RNA-crosslinked proteome of KSHV-infected human primary effusion lymphoma cells (TREx-BCBL1-RTA) in latent and lytic phases, with a non-crosslinked control

XRNAX captures proteins covalently attached to RNA. Cells are UV-irradiated at 254 nm to crosslink proteins to the RNA they touch, then lysed in TRIzol, and the RNA–protein adducts are recovered from the phenol–chloroform interphase. The cells are a primary effusion lymphoma line latently infected with Kaposi's sarcoma-associated herpesvirus (KSHV) that carries a doxycycline-inducible copy of the viral lytic switch protein RTA, so adding doxycycline drives the virus from latency into lytic replication. Extracts from lytic cells that were not UV-irradiated serve as a background control for proteins that reach the interphase without crosslinking.

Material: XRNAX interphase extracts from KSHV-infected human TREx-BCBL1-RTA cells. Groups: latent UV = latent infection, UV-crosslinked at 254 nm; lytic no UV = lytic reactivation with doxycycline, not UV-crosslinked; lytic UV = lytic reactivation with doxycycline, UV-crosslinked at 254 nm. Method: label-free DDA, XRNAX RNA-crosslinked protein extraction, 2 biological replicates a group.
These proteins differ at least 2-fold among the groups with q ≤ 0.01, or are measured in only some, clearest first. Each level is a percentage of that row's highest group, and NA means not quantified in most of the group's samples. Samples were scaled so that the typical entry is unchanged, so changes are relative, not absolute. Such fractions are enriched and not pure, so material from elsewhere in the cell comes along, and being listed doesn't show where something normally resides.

HNRNPD [Q14103]: latent UV = 100, lytic no UV = <1, lytic UV = 63; LRPPRC [P42704]: latent UV = 100, lytic no UV = <1, lytic UV = 61; HNRNPF [P52597]: latent UV = 100, lytic no UV = <1, lytic UV = 72; HNRNPK [P61978]: latent UV = 100, lytic no UV = <1, lytic UV = 57; RPL5 [P46777]: latent UV = 100, lytic no UV = <1, lytic UV = 70; HNRNPH1 [P31943]: latent UV = 100, lytic no UV = <1, lytic UV = 69; RPL7 [P18124]: latent UV = 96, lytic no UV = <1, lytic UV = 100; CALR [P27797]: latent UV = <1, lytic no UV = 100, lytic UV = <1; PA2G4 [Q9UQ80]: latent UV = 100, lytic no UV = <1, lytic UV = 76; DDX21 [Q9NR30]: latent UV = 100, lytic no UV = <1, lytic UV = 100; NPM1 [P06748]: latent UV = 100, lytic no UV = <1, lytic UV = 70; GYG1 [P46976]: latent UV = <1, lytic no UV = 100, lytic UV = <1; ANP32B [Q92688]: latent UV = <1, lytic no UV = 100, lytic UV = <1; PCBP1 [Q15365]: latent UV = 100, lytic no UV = <1, lytic UV = 54; NONO [Q15233]: latent UV = 100, lytic no UV = <1, lytic UV = 94; SYNCRIP [O60506]: latent UV = 100, lytic no UV = <1, lytic UV = 59.
HNRNPAB [Q99729]: latent UV = 100, lytic no UV = <1, lytic UV = 89; TPM3 [Q5HYB6]: latent UV = <1, lytic no UV = 100, lytic UV = NA; ELAVL1 [Q15717]: latent UV = 100, lytic no UV = <1, lytic UV = 59; MATR3 [P43243]: latent UV = 100, lytic no UV = <1, lytic UV = 53; RPL4 [P36578]: latent UV = 100, lytic no UV = 1, lytic UV = 87; HMGN5 [P82970]: latent UV = 1, lytic no UV = 100, lytic UV = <1; HNRNPU [Q00839]: latent UV = 100, lytic no UV = <1, lytic UV = 84; RPL14 [P50914]: latent UV = 100, lytic no UV = 1, lytic UV = 92; DDX5 [P17844]: latent UV = 100, lytic no UV = 1, lytic UV = 60; RPL24 [P83731]: latent UV = 98, lytic no UV = <1, lytic UV = 100; RPL29 [P47914]: latent UV = 100, lytic no UV = <1, lytic UV = 74; HNRNPC [P07910]: latent UV = 100, lytic no UV = <1, lytic UV = 93; PTBP1 [P26599]: latent UV = 100, lytic no UV = <1, lytic UV = 66; HNRNPL [P14866]: latent UV = 100, lytic no UV = <1, lytic UV = 23; HNRNPDL [O14979]: latent UV = 100, lytic no UV = <1, lytic UV = 56; SRSF3 [P84103]: latent UV = 97, lytic no UV = 1, lytic UV = 100.
RRP12 [Q5JTH9]: latent UV = 62, lytic no UV = 1, lytic UV = 100; ANP32A [P39687]: latent UV = <1, lytic no UV = 100, lytic UV = <1; ORF57 [Q2HR75] from Human herpesvirus 8 type P: latent UV = NA, lytic no UV = 2, lytic UV = 100; RPS6 [P62753]: latent UV = 79, lytic no UV = 2, lytic UV = 100; RPL8 [P62917]: latent UV = 100, lytic no UV = 2, lytic UV = 81; RPL7A [P62424]: latent UV = 88, lytic no UV = 3, lytic UV = 100; HNRNPA2B1 [P22626]: latent UV = 100, lytic no UV = 1, lytic UV = 64; HNRNPM [P52272]: latent UV = 34, lytic no UV = <1, lytic UV = 100; SUPT16H [Q9Y5B9]: latent UV = 2, lytic no UV = 100, lytic UV = 2; PCBP2 [Q15366]: latent UV = 100, lytic no UV = 2, lytic UV = 59; RPL18A [Q02543]: latent UV = 87, lytic no UV = 4, lytic UV = 100; RPS2 [P15880]: latent UV = 100, lytic no UV = 3, lytic UV = 98; TARDBP [Q13148]: latent UV = 100, lytic no UV = 2, lytic UV = 70; HTATSF1 [O43719]: latent UV = 6, lytic no UV = 100, lytic UV = 4; ANP32E [Q9BTT0]: latent UV = 3, lytic no UV = 100, lytic UV = 4; HADHA [P40939]: latent UV = 3, lytic no UV = NA, lytic UV = 100.
K2 [Q2HRC7] from Human herpesvirus 8 type P: latent UV = 2, lytic no UV = NA, lytic UV = 100; RPL17 [P18621]: latent UV = 71, lytic no UV = 5, lytic UV = 100; RPL18 [Q07020]: latent UV = 52, lytic no UV = 3, lytic UV = 100; RBM39 [Q14498]: latent UV = 100, lytic no UV = 3, lytic UV = 73; HNRNPA1/HNRNPA1L2 [P09651]: latent UV = 100, lytic no UV = 2, lytic UV = 80; IWS1 [Q96ST2]: latent UV = 9, lytic no UV = 100, lytic UV = 5; ABCF1 [Q8NE71]: latent UV = 100, lytic no UV = 3, lytic UV = 64; RPS8 [P62241]: latent UV = 68, lytic no UV = 3, lytic UV = 100; RPS23 [P62266]: latent UV = 77, lytic no UV = 4, lytic UV = 100; ESF1 [Q9H501]: latent UV = 7, lytic no UV = 100, lytic UV = 4; CSTF2 [P33240]: latent UV = 100, lytic no UV = NA, lytic UV = 3; ZC3H7B [Q9UGR2]: latent UV = 100, lytic no UV = NA, lytic UV = 4; RPS20 [P60866]: latent UV = 100, lytic no UV = 7, lytic UV = 100; HIRIP3 [Q9BW71]: latent UV = 11, lytic no UV = 100, lytic UV = 3; NOP2 [P46087]: latent UV = 100, lytic no UV = 5, lytic UV = 74; ZC3H18 [Q86VM9]: latent UV = 9, lytic no UV = 100, lytic UV = 10.
LANA1 [Q9QR71] from Human herpesvirus 8 type P: latent UV = 6, lytic no UV = 100, lytic UV = 8; SET/SETSIP [Q01105]: latent UV = 3, lytic no UV = 100, lytic UV = 3; TUBA1B/TUBA1C/TUBA1A/… [P68363]: latent UV = 100, lytic no UV = 8, lytic UV = 79; RPL23A [P62750]: latent UV = 74, lytic no UV = 8, lytic UV = 100; CD47 [Q08722]: latent UV = 53, lytic no UV = 5, lytic UV = 100; RRBP1 [Q9P2E9]: latent UV = 6, lytic no UV = 100, lytic UV = 7; MYH9 [P35579]: latent UV = 6, lytic no UV = 100, lytic UV = 4; RPS3A [P61247]: latent UV = 80, lytic no UV = 7, lytic UV = 100; H2BC9/H2BC12/H2BC14/… [Q93079]: latent UV = 100, lytic no UV = 7, lytic UV = 80; ORF59 [F5HID2] from Human herpesvirus 8 type P: latent UV = NA, lytic no UV = 5, lytic UV = 100; ARL6IP5 [O75915]: latent UV = 5, lytic no UV = NA, lytic UV = 100; M6PR [P20645]: latent UV = 80, lytic no UV = 6, lytic UV = 100; RPS16 [P62249]: latent UV = 80, lytic no UV = 8, lytic UV = 100; HSP90AB1 [P08238]: latent UV = 7, lytic no UV = 100, lytic UV = 18; SLC2A3/SLC2A14 [P11169]: latent UV = 100, lytic no UV = 11, lytic UV = 87; AHNAK [Q09666]: latent UV = 100, lytic no UV = NA, lytic UV = 9.
LEO1 [Q8WVC0]: latent UV = 15, lytic no UV = 100, lytic UV = 12; PHF14 [O94880]: latent UV = 7, lytic no UV = 100, lytic UV = 6; PAF1 [Q8N7H5]: latent UV = 20, lytic no UV = 100, lytic UV = 12; BCLAF1 [Q9NYF8]: latent UV = 14, lytic no UV = 100, lytic UV = 12; HSP90AA1 [P07900]: latent UV = 9, lytic no UV = 100, lytic UV = 12; AEBP2 [Q6ZN18]: latent UV = 9, lytic no UV = 100, lytic UV = 13; LAMP1 [P11279]: latent UV = 50, lytic no UV = 8, lytic UV = 100; NUCKS1 [Q9H1E3]: latent UV = 7, lytic no UV = 100, lytic UV = 7; SLC1A4 [P43007]: latent UV = 70, lytic no UV = 8, lytic UV = 100; AFF4 [Q9UHB7]: latent UV = NA, lytic no UV = 100, lytic UV = 7; UBAP2L [Q14157]: latent UV = 100, lytic no UV = NA, lytic UV = 8; GNL3L [Q9NVN8]: latent UV = 13, lytic no UV = NA, lytic UV = 100; BRD2 [P25440]: latent UV = 11, lytic no UV = 100, lytic UV = 31; RBM22 [Q9NW64]: latent UV = 100, lytic no UV = NA, lytic UV = 13; MKI67 [P46013]: latent UV = 19, lytic no UV = 100, lytic UV = 8; YTHDC1 [Q96MU7]: latent UV = 15, lytic no UV = 100, lytic UV = 16.
SETD1A [O15047]: latent UV = 17, lytic no UV = 100, lytic UV = 21; BMS1 [Q14692]: latent UV = 100, lytic no UV = 13, lytic UV = 37; RPS15 [P62841]: latent UV = 88, lytic no UV = 11, lytic UV = 100; TCOF1 [Q13428]: latent UV = 23, lytic no UV = 100, lytic UV = 17; SLC1A5 [Q15758]: latent UV = 71, lytic no UV = 14, lytic UV = 100; SRRM2 [Q9UQ35]: latent UV = 22, lytic no UV = 100, lytic UV = 19; RPS19 [P39019]: latent UV = 81, lytic no UV = 14, lytic UV = 100; PRR3 [P79522]: latent UV = 100, lytic no UV = NA, lytic UV = 15; SSRP1 [Q08945]: latent UV = 32, lytic no UV = 100, lytic UV = 16; RTF1 [Q92541]: latent UV = 20, lytic no UV = 100, lytic UV = 20; CHD1 [O14646]: latent UV = 26, lytic no UV = 100, lytic UV = 17; SON [P18583]: latent UV = 19, lytic no UV = 100, lytic UV = 19; ZCCHC10 [Q8TBK6]: latent UV = 20, lytic no UV = 100, lytic UV = 23; CDK11B/CDK11A [P21127]: latent UV = 24, lytic no UV = 100, lytic UV = 21; SRSF5 [Q13243]: latent UV = 35, lytic no UV = 100, lytic UV = 23; NCL [P19338]: latent UV = 23, lytic no UV = 100, lytic UV = 17.
LSG1 [Q9H089]: latent UV = 100, lytic no UV = NA, lytic UV = 19; NKTR [P30414]: latent UV = 38, lytic no UV = 100, lytic UV = 22; AP3B1 [O00203]: latent UV = 24, lytic no UV = 100, lytic UV = 22; ZRANB2 [O95218]: latent UV = 33, lytic no UV = 100, lytic UV = 24; CSDE1 [O75534]: latent UV = 100, lytic no UV = NA, lytic UV = 25; UBTF [P17480]: latent UV = 42, lytic no UV = 100, lytic UV = 22; STAU2 [Q9NUL3]: latent UV = 100, lytic no UV = NA, lytic UV = 21; GNL3 [Q9BVP2]: latent UV = 100, lytic no UV = 22, lytic UV = 93; RPL35A [P18077]: latent UV = 25, lytic no UV = NA, lytic UV = 100; SEC61A1 [P61619]: latent UV = 23, lytic no UV = NA, lytic UV = 100; SUMO2/SUMO4/SUMO3 [P61956]: latent UV = 86, lytic no UV = 100, lytic UV = 29; UPF1 [Q92900]: latent UV = 100, lytic no UV = NA, lytic UV = 29; ATRX [P46100]: latent UV = 34, lytic no UV = 100, lytic UV = 29; PUM1 [Q14671]: latent UV = 100, lytic no UV = NA, lytic UV = 32; U2SURP [O15042]: latent UV = 46, lytic no UV = 100, lytic UV = 34; POLRMT [O00411]: latent UV = 100, lytic no UV = NA, lytic UV = 34.
YBX3 [P16989]: latent UV = 100, lytic no UV = NA, lytic UV = 32; THRAP3 [Q9Y2W1]: latent UV = 39, lytic no UV = 100, lytic UV = 32.

Classic RNA-binding proteins peak in the crosslinked samples. These include hnRNP D, F, H, K, C and U, PTBP1, ELAVL1, NONO, the nucleolar proteins DDX21 and NPM1, and many large-subunit ribosomal proteins, and most of them are somewhat lower in lytic than in latent cells. The non-crosslinked control instead peaks for proteins such as calreticulin, glycogenin-1, ANP32B, myosin-9 and HSP90-alpha. These are carried over without an RNA link, so values in that group mark background rather than RNA binding.